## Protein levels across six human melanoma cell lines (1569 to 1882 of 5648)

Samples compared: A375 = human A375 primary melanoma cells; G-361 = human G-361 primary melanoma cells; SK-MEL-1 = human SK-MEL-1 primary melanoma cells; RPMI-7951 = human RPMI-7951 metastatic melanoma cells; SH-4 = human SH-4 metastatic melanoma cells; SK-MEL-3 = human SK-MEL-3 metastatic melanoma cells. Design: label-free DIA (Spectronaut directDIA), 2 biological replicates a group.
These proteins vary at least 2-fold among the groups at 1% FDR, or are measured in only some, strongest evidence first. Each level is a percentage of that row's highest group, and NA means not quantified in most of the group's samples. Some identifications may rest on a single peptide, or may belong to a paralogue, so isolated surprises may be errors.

| gene | A375 | G-361 | SK-MEL-1 | RPMI-7951 | SH-4 | SK-MEL-3 |
| --- | --- | --- | --- | --- | --- | --- |
| ERP44 | 48 | 100 | 25 | 96 | 55 | 72 |
| GAPDHS | NA | 16 | 6 | 30 | 100 | NA |
| LDHB | 52 | 66 | 100 | 25 | 74 | 57 |
| MAP4 | 33 | 65 | 23 | 100 | 41 | 48 |
| BCLAF3 | 35 | 23 | 45 | 20 | 100 | 11 |
| RRAS2 | 27 | 31 | 22 | 100 | 16 | 22 |
| MTFMT | 35 | 100 | 31 | 21 | 36 | 46 |
| PTCD1 | 29 | 56 | 52 | 19 | 100 | 80 |
| NAA16 | 61 | 50 | 30 | 100 | 20 | 34 |
| SLC67A1 | 13 | 100 | 22 | 20 | 73 | 45 |
| ARMCX3 | 16 | 100 | 34 | 20 | 33 | 74 |
| PGPEP1 | 97 | 100 | 63 | 24 | 31 | 24 |
| MYL12B/MYL12A | 28 | 55 | 35 | 100 | 26 | 45 |
| SIRT1 | 83 | 16 | 59 | 100 | 82 | 44 |
| APBB1 | 28 | 100 | 67 | 30 | 39 | 23 |
| FYCO1 | 43 | 90 | 25 | 100 | 27 | 84 |
| LENG9 | 100 | 18 | NA | 18 | 20 | 44 |
| ACADVL | 100 | 21 | 29 | 56 | 27 | 63 |
| FHIP2B | 9 | 44 | 42 | 30 | 57 | 100 |
| MCEE | 25 | 23 | 20 | 29 | 32 | 100 |
| SOD1 | 32 | 36 | 100 | 23 | 31 | 51 |
| DIP2B | 61 | 81 | 69 | 19 | 100 | 90 |
| TSC22D1 | 51 | 26 | 100 | 61 | 10 | 20 |
| DTL | 15 | 7 | 76 | 13 | 100 | 35 |
| SLC36A4 | 39 | 14 | 66 | 100 | 38 | 54 |
| IFI35 | 82 | 23 | 56 | 100 | 65 | 74 |
| DEPDC7 | 100 | 13 | 17 | 64 | NA | 27 |
| ATP6V0D2 | 3 | 100 | 18 | 6 | 8 | 11 |
| UTP20 | 44 | 43 | 17 | 100 | 36 | 30 |
| OGA | 100 | 49 | 20 | 65 | 44 | 26 |
| RDH13 | 19 | 23 | 100 | 25 | 51 | 51 |
| NSUN6 | 63 | 16 | 37 | 56 | 100 | 18 |
| FADS3 | 40 | 58 | 11 | 100 | 10 | 29 |
| MANEAL | 47 | 26 | 77 | 19 | 100 | 100 |
| IKBKB | 27 | 25 | 31 | 100 | 39 | 25 |
| SLC7A11 | 10 | 21 | 100 | 12 | 10 | 64 |
| PSME3IP1 | 70 | 41 | 100 | 75 | 72 | 21 |
| LRSAM1 | 58 | 100 | 20 | 46 | 46 | 37 |
| TMED3 | 15 | 100 | 92 | 46 | 28 | 82 |
| NAV1 | 35 | 18 | 44 | 100 | 24 | 36 |
| PTGFRN | 63 | 23 | 71 | 71 | 100 | 44 |
| AJUBA | 16 | 9 | 18 | 100 | 38 | 16 |
| BAX | 43 | 100 | 34 | 32 | 27 | 31 |
| TRIM22 | 14 | 12 | 18 | 30 | 16 | 100 |
| LSM10 | 90 | 13 | 19 | 28 | 12 | 100 |
| GSTM4 | 21 | 100 | 80 | 24 | 22 | 37 |
| CITED1 | NA | 11 | 21 | NA | 100 | 9 |
| SC5D | 9 | 28 | 43 | 14 | 51 | 100 |
| GIT2 | 88 | 57 | 20 | 42 | 30 | 100 |
| TOM1L1 | 26 | 58 | 100 | 31 | 76 | 81 |
| CNRIP1 | 14 | 86 | 27 | 100 | 68 | 61 |
| KIF18B | 10 | 22 | 74 | 38 | 100 | 65 |
| ZMAT3 | 33 | 93 | 100 | 15 | 18 | 39 |
| CASP8 | 57 | 100 | 25 | 79 | 62 | 28 |
| DHX33 | 42 | 100 | 58 | 23 | 36 | 71 |
| HS2ST1 | 22 | 71 | 100 | 77 | 69 | 63 |
| EHBP1 | 100 | 49 | 52 | 63 | 73 | 25 |
| TUBB3 | 29 | 100 | 26 | 30 | 23 | 30 |
| PLEKHO2 | 23 | 100 | 43 | 49 | 42 | 41 |
| PDS5A | 48 | 26 | 100 | 51 | 39 | 27 |
| SIRT5 | 30 | 92 | 100 | 23 | 72 | 55 |
| HSP90AA1 | 48 | 39 | 24 | 34 | 100 | 45 |
| RSU1 | 29 | 33 | 47 | 100 | 30 | 25 |
| ARHGDIA | 36 | 44 | 100 | 26 | 49 | 50 |
| PYCR3 | 70 | 31 | 25 | 45 | 100 | 36 |
| NAGK | 25 | 58 | 38 | 49 | 47 | 100 |
| LAMB2 | 37 | 38 | 22 | 100 | 31 | 45 |
| CPXM1 | 49 | 51 | 100 | NA | 4 | 21 |
| IDH3A | 31 | 35 | 48 | 24 | 27 | 100 |
| HEXA | 26 | 39 | 36 | 33 | 47 | 100 |
| COL5A2 | 18 | 13 | NA | 100 | 27 | 11 |
| PCDHGC3 | 18 | 17 | 54 | 33 | 31 | 100 |
| HERC4 | 67 | 72 | 53 | 100 | 80 | 22 |
| GSN | 100 | 74 | 59 | 24 | 84 | 23 |
| GAN | 49 | 59 | 100 | 66 | 68 | 22 |
| CHPF2 | 37 | 71 | 20 | 61 | 24 | 100 |
| ASPH | 36 | 14 | 16 | 100 | 30 | 33 |
| PRCP | 23 | 27 | 60 | 67 | 35 | 100 |
| LTBR | 18 | 13 | 16 | 19 | 19 | 100 |
| ITGA9 | 66 | 100 | 13 | 10 | NA | NA |
| ATP6V1E1 | 21 | 52 | 53 | 25 | 53 | 100 |
| GPRIN1 | 19 | 31 | 63 | 100 | 33 | 37 |
| CD276 | 37 | 100 | 23 | 55 | 47 | 19 |
| HLA-E | 8 | 31 | 15 | 74 | 30 | 100 |
| SSH3 | 61 | 36 | 100 | 24 | 53 | 24 |
| SERINC3 | 17 | 25 | 42 | 19 | 32 | 100 |
| PTPN14 | 66 | 23 | 20 | 100 | 27 | 33 |
| CHSY1 | 40 | 33 | 18 | 100 | 14 | 73 |
| TUBA8 | 24 | 19 | 100 | 38 | 32 | 15 |
| DOP1B | 64 | 58 | 100 | 75 | 34 | 18 |
| GIT1 | 83 | 67 | 100 | 24 | 59 | 66 |
| HMGN3 | NA | NA | NA | 100 | 54 | 10 |
| VCAM1 | 100 | 11 | 36 | 9 | 91 | 12 |
| PWP1 | 52 | 100 | 24 | 37 | 47 | 80 |
| CALD1 | 20 | 82 | 28 | 100 | 34 | 72 |
| DIDO1 | 91 | 53 | 24 | 100 | 45 | 73 |
| FNTB | 20 | 58 | 35 | 55 | 100 | 70 |
| XPNPEP1 | 64 | 33 | 100 | 38 | 80 | 26 |
| SVEP1 | 4 | 39 | 44 | 100 | NA | 20 |
| SLC1A1 | 100 | 25 | 14 | 13 | NA | 12 |
| SLC38A1 | 19 | 14 | 45 | 16 | 100 | 11 |
| NT5C3A | 21 | 47 | 100 | 28 | 36 | 62 |
| SKA1 | 14 | 46 | 75 | 56 | 100 | 54 |
| ARHGAP22 | NA | 5 | 34 | 45 | NA | 100 |
| CLDN12 | NA | 50 | 32 | NA | 17 | 100 |
| EIF4A2 | 31 | 100 | 80 | 70 | 23 | 54 |
| SAPCD2 | 12 | 18 | 99 | 43 | 100 | 23 |
| FMNL3 | 63 | 38 | 20 | 100 | 30 | 33 |
| LSS | 24 | 38 | 53 | 62 | 71 | 100 |
| ERAL1 | 40 | 90 | 96 | 25 | 99 | 100 |
| HGSNAT | 14 | 17 | 45 | 40 | 100 | 83 |
| RCC2 | 100 | 25 | 25 | 67 | 48 | 40 |
| PLCH1 | 78 | 36 | 20 | 100 | 80 | 56 |
| IMPDH2 | 100 | 41 | 32 | 57 | 42 | 22 |
| FANCI | 24 | 73 | 87 | 76 | 100 | 98 |
| SCML2 | 63 | 20 | 37 | 40 | 100 | 43 |
| CDS2 | 11 | 45 | 25 | 31 | 67 | 100 |
| SCARF2 | 19 | 60 | 100 | 50 | 92 | 82 |
| GBP1 | 18 | 3 | 4 | 100 | 7 | 23 |
| STARD7 | 22 | 87 | 54 | 32 | 70 | 100 |
| PUM3 | 100 | 90 | 26 | 42 | 52 | 52 |
| FABP5 | 28 | 100 | 40 | 15 | 85 | 59 |
| TWNK | 100 | 29 | 9 | 27 | 30 | 18 |
| BPHL | 20 | 43 | 41 | 34 | 100 | 66 |
| BET1 | 12 | 45 | 32 | 37 | 20 | 100 |
| MTUS1 | 12 | 35 | 100 | 36 | 90 | 64 |
| NUDT2 | 43 | 58 | 40 | 26 | 100 | 38 |
| HNRNPD | 82 | 54 | 69 | 100 | 66 | 27 |
| KAZN | 9 | 40 | 100 | 24 | 15 | 16 |
| NOTCH2 | 29 | 22 | 39 | 100 | 37 | 21 |
| TYMP | 13 | 45 | 13 | 100 | NA | 7 |
| WNK2 | NA | 100 | NA | NA | NA | 5 |
| DHX34 | 44 | 19 | 52 | 42 | 85 | 100 |
| SUMO1 | 27 | 72 | 44 | 100 | 87 | 63 |
| MAPK8IP3 | 100 | NA | 85 | 26 | NA | 11 |
| METTL13 | 100 | 38 | 36 | 23 | 43 | 29 |
| HEBP2 | 37 | 69 | 100 | 71 | 38 | 23 |
| SEC11C | 27 | 81 | 88 | 17 | 100 | 100 |
| TIMELESS | 29 | 31 | 89 | 20 | 100 | 46 |
| BUD23 | 24 | 48 | 27 | 22 | 59 | 100 |
| PTPN1 | 18 | 50 | 43 | 33 | 29 | 100 |
| CMAS | 49 | 100 | 54 | 27 | 37 | 63 |
| CAPN5 | 100 | 21 | 68 | 70 | 61 | 18 |
| ABHD12 | 14 | 26 | 15 | 41 | 58 | 100 |
| SLAIN2 | 39 | 30 | 100 | 31 | 30 | 26 |
| RHOB | 23 | 84 | 100 | 26 | 27 | 63 |
| ACSS2 | 49 | 32 | 86 | 27 | 100 | 73 |
| CLN5 | 45 | 26 | 84 | 40 | 100 | 79 |
| LRBA | 26 | 71 | 89 | 30 | 100 | 52 |
| MSI2 | 53 | 56 | 100 | 27 | 71 | 30 |
| HSPA12A | 90 | 99 | 99 | 100 | 51 | 26 |
| STK25 | 22 | 59 | 59 | 87 | 100 | 40 |
| SPRY2 | 100 | 25 | 86 | 19 | 60 | 36 |
| TCF7 | 63 | 36 | 100 | 25 | 57 | 18 |
| GLOD4 | 54 | 40 | 100 | 27 | 57 | 59 |
| BAG3 | 64 | 50 | 100 | 26 | 71 | 39 |
| KBTBD6 | 19 | 16 | 16 | 48 | 21 | 100 |
| MOCS1 | 100 | 33 | 50 | 49 | 21 | 59 |
| TPM4 | 25 | 60 | 28 | 100 | 28 | 40 |
| SLC39A6 | 19 | 54 | 51 | 21 | 100 | 34 |
| PPTC7 | 50 | 22 | 40 | 27 | 67 | 100 |
| FTH1 | 18 | 26 | 100 | 51 | 30 | 72 |
| ADA | 53 | 25 | 27 | 29 | 37 | 100 |
| POLRMT | 37 | 84 | 100 | 24 | 79 | 53 |
| GRAMD1B | 100 | 9 | 12 | 30 | 28 | NA |
| PNPO | 54 | 59 | 68 | 28 | 100 | 40 |
| USP32 | 24 | 51 | 45 | 22 | 60 | 100 |
| TPST2 | 17 | 67 | 36 | 100 | 8 | 27 |
| LIMA1 | 37 | 56 | 26 | 69 | 32 | 100 |
| ZNF512 | 15 | 59 | 42 | 100 | 57 | 66 |
| MIER1 | 81 | 41 | 27 | 100 | 30 | 23 |
| RHEB | 26 | 52 | 100 | 38 | 73 | 81 |
| PXN | 100 | 23 | 96 | 45 | 45 | 36 |
| HSPA13 | 24 | 61 | 97 | 90 | 56 | 100 |
| WDR45 | 100 | 63 | 25 | 57 | 75 | 84 |
| GFUS | 52 | 33 | 76 | 35 | 100 | 26 |
| HAGH | 55 | 48 | 100 | 17 | 55 | 62 |
| PGM5 | 100 | 33 | 10 | 89 | 23 | 37 |
| MTERF3 | 32 | 53 | 62 | 20 | 100 | 52 |
| PRKAB1 | 86 | 48 | 100 | 54 | 24 | 76 |
| GRPEL1 | 45 | 26 | 100 | 26 | 39 | 37 |
| GEMIN2 | 100 | 23 | 33 | 84 | 62 | 41 |
| DOCK5 | 100 | 23 | 23 | 37 | 28 | 25 |
| SDSL | 30 | 100 | 27 | 30 | 31 | 38 |
| SLC2A1 | 24 | 22 | 33 | 100 | 18 | 31 |
| SELENOO | 24 | 100 | 39 | 36 | 50 | 60 |
| BCAM | 86 | 26 | 15 | 100 | 35 | 43 |
| MSRB3 | 29 | 25 | 22 | 100 | 26 | 9 |
| SLC39A14 | 19 | 38 | 53 | 62 | 97 | 100 |
| CMBL | 60 | 100 | 100 | 26 | 21 | 28 |
| MYO10 | 8 | 30 | 100 | 9 | 31 | 24 |
| AGAP3 | 52 | 100 | 76 | 18 | 81 | 76 |
| ADD1 | 42 | 32 | 100 | 40 | 50 | 24 |
| ISOC2 | 40 | 26 | 63 | 66 | 100 | 23 |
| GALNT5 | 57 | NA | 37 | 100 | 37 | 10 |
| SRM | 100 | 53 | 28 | 79 | 55 | 85 |
| SELENOM | 100 | 5 | NA | 92 | 11 | NA |
| MTARC2 | 9 | 5 | 45 | 37 | 100 | 21 |
| MTHFR | 64 | 74 | 76 | 19 | 86 | 100 |
| ARRB1 | 23 | 57 | 100 | 37 | 34 | 35 |
| RAB33A | 14 | 26 | 29 | 55 | 26 | 100 |
| MYO9B | 38 | 100 | 33 | 34 | 30 | 23 |
| PTGR1 | 20 | 100 | 28 | 48 | 31 | 30 |
| ACO2 | 26 | 72 | 100 | 45 | 73 | 62 |
| CRYL1 | 89 | 36 | 100 | 22 | 78 | 58 |
| TRAM2 | 10 | 9 | 8 | 100 | 9 | 17 |
| ASB14 | 26 | 70 | 16 | 100 | 11 | 65 |
| APBA1 | 100 | 11 | 14 | 40 | 32 | 16 |
| PLEKHA4 | 42 | 100 | 13 | 64 | 27 | 31 |
| SKA3 | 15 | 31 | 83 | 52 | 100 | 63 |
| FANCB | 30 | 21 | 19 | 29 | 100 | 24 |
| VSNL1 | 89 | 36 | 90 | 100 | 32 | 12 |
| CSNK1D | 21 | 67 | 69 | 30 | 53 | 100 |
| PDXDC1 | 29 | 100 | 89 | 30 | 34 | 97 |
| COX19 | 42 | 70 | 39 | 33 | 24 | 100 |
| GPX4 | 27 | 58 | 100 | 45 | 79 | 33 |
| NAPA | 26 | 32 | 34 | 37 | 36 | 100 |
| LYRM7 | 39 | 25 | 100 | 34 | 47 | 41 |
| INSR | 100 | 42 | 50 | 10 | 44 | 31 |
| CDH2 | 54 | 19 | 27 | 63 | 100 | 38 |
| SLBP | 22 | 13 | 100 | 16 | 48 | 36 |
| INPP5B | 37 | 22 | 43 | 22 | 100 | 20 |
| MBP | 22 | 86 | 100 | 22 | 76 | 31 |
| LTBP3 | 100 | 16 | 19 | 80 | 21 | 48 |
| ACAT2 | 26 | 60 | 100 | 46 | 73 | 69 |
| KCT2 | 26 | 99 | 93 | 91 | 69 | 100 |
| BTN3A3 | 37 | 47 | 19 | 100 | 53 | 79 |
| ADAM15 | 21 | 20 | 19 | 27 | 56 | 100 |
| TERF2 | 100 | 23 | 49 | 80 | 26 | 34 |
| CHL1 | NA | 49 | 100 | 6 | 58 | NA |
| UMAD1 | 20 | 41 | 69 | 26 | 34 | 100 |
| MPV17L2 | NA | 100 | 61 | 14 | 47 | 45 |
| IGF2BP3 | 100 | 99 | 71 | 66 | 26 | 45 |
| FAF1 | 100 | 49 | 59 | 90 | 55 | 27 |
| RUFY3 | 23 | 100 | 92 | 63 | 34 | 33 |
| PDCD4 | 100 | 65 | 67 | 80 | 72 | 20 |
| PARD6B | 73 | 19 | 100 | 39 | 60 | 32 |
| SNX8 | 34 | 81 | 54 | 53 | 27 | 100 |
| HEXB | 28 | 24 | 22 | 29 | 52 | 100 |
| TMEM181 | 50 | 41 | 46 | 88 | 25 | 100 |
| PITRM1 | 27 | 36 | 100 | 42 | 39 | 46 |
| ADCK1 | 15 | 11 | 27 | 24 | 100 | 62 |
| RAB31 | 15 | 70 | 96 | 100 | 23 | 15 |
| NEK3 | NA | 8 | 100 | 45 | NA | NA |
| AHDC1 | 57 | 89 | 57 | 100 | 23 | 22 |
| SPATA20 | 54 | 91 | 67 | 25 | 81 | 100 |
| FNTA | 33 | 76 | 26 | 43 | 100 | 87 |
| TMCC2 | NA | 12 | 100 | NA | 31 | 17 |
| WDR45B | 25 | 55 | 44 | 35 | 54 | 100 |
| CNPY2 | 94 | 45 | 25 | 48 | 37 | 100 |
| ZNF148 | 37 | 33 | 39 | 67 | 100 | 22 |
| MYH14 | 25 | 60 | 30 | 100 | 27 | 46 |
| PRKCZ | 29 | 100 | 69 | 13 | 54 | 27 |
| YBX2 | NA | 100 | NA | 7 | NA | NA |
| UBXN7 | 72 | 53 | 47 | 100 | 47 | 24 |
| GMNN | 22 | 26 | 71 | 21 | 100 | 49 |
| C6orf89 | 11 | 27 | 22 | 44 | 100 | 22 |
| RIGI | 18 | 17 | 9 | 63 | 19 | 100 |
| RFXAP | 100 | 43 | 20 | 49 | 28 | 30 |
| GBP3 | NA | 35 | 11 | 88 | 15 | 100 |
| ZCCHC3 | 94 | 76 | 22 | 100 | 67 | 60 |
| GPR107 | 35 | 100 | 23 | 42 | 36 | 62 |
| CHST6 | 64 | 100 | 38 | 27 | 57 | 17 |
| ATE1 | 100 | 50 | 54 | 44 | 42 | 24 |
| HSD17B8 | 60 | 100 | 100 | 35 | 91 | 22 |
| RAB24 | 29 | 18 | 28 | 16 | 38 | 100 |
| IGF1R | 100 | 46 | 38 | 18 | 52 | 57 |
| AP1G2 | 48 | 53 | 100 | 14 | 59 | 42 |
| TXNRD1 | 41 | 30 | 26 | 39 | 39 | 100 |
| CALU | 27 | 69 | 45 | 59 | 47 | 100 |
| CEBPB | 59 | 50 | 28 | 100 | 27 | 37 |
| PIP5K1A | 86 | 83 | 23 | 100 | 100 | 69 |
| SH2B3 | 100 | 45 | 45 | 28 | 31 | 17 |
| DARS2 | 100 | 27 | 33 | 42 | 82 | 34 |
| GIGYF1 | 56 | 100 | 38 | 24 | 97 | 93 |
| SMUG1 | 100 | 32 | 39 | 33 | 21 | 42 |
| TGIF1 | 80 | 100 | 29 | 46 | 21 | 17 |
| MGME1 | 49 | 35 | 23 | 50 | 60 | 100 |
| HIP1 | 70 | 56 | 54 | 75 | 100 | 28 |
| TECPR1 | 41 | 100 | 73 | 22 | 84 | 78 |
| MVD | 27 | 41 | 100 | 42 | 66 | 30 |
| PSD3 | 19 | NA | 41 | 100 | 17 | 13 |
| CKS1B | 19 | 64 | 32 | 42 | 100 | 67 |
| ANTXR1 | 20 | 59 | 12 | 100 | 45 | 38 |
| DHRS7 | 14 | 38 | 72 | 47 | 88 | 100 |
| GGPS1 | 100 | 24 | 40 | 56 | 66 | 61 |
| PCYOX1 | 22 | 34 | 19 | 56 | 42 | 100 |
| GPATCH4 | 100 | 47 | 25 | 29 | 40 | 28 |
| KALRN | 37 | NA | 100 | NA | NA | 10 |
| DUT | 40 | 45 | 97 | 61 | 100 | 27 |
| MICALL2 | 34 | 100 | 65 | 72 | 17 | 51 |
| RAB28 | 27 | 19 | 100 | 25 | 24 | 25 |
| QTRT1 | 100 | 44 | 23 | 46 | 50 | 44 |
| KIRREL1 | 34 | 79 | 23 | 91 | 62 | 100 |
| MEIOC | 32 | 65 | 100 | 52 | 18 | 62 |
| MAGEA6 | 27 | 100 | 47 | 28 | 6 | NA |
| SLC38A2 | 13 | 36 | 100 | 48 | 34 | 87 |
| SCRN2 | 100 | 22 | 23 | 29 | 43 | 32 |
| C1QBP | 100 | 25 | 39 | 33 | 44 | 57 |
| LNPEP | 60 | 21 | 100 | 73 | 89 | 94 |
| KCTD3 | 100 | 17 | 14 | 27 | 40 | 21 |
| CYHR1 | 38 | 100 | 21 | 57 | 54 | 43 |
| CNTNAP1 | 51 | 25 | 10 | 96 | 14 | 100 |
| POLR3D | 100 | 31 | 27 | 41 | 24 | 35 |
| CAPN2 | 70 | 38 | 34 | 100 | 41 | 27 |
| SAMD4B | 56 | 100 | 56 | 56 | 47 | 24 |
| UXS1 | 46 | 100 | 97 | 22 | 71 | 83 |
| TNC | 96 | 16 | 7 | 100 | 15 | 5 |
| ZMYND11 | 36 | 22 | 32 | 100 | 44 | 29 |
| PDLIM7 | 61 | 25 | 37 | 100 | 43 | 45 |
| TCP11L1 | 45 | 35 | 100 | 31 | 27 | 29 |
| B4GALT3 | 22 | 75 | 26 | 19 | 100 | 35 |
| SLC35D2 | 10 | 100 | 37 | NA | NA | NA |
| CORO2A | 88 | 100 | 28 | 45 | 19 | 22 |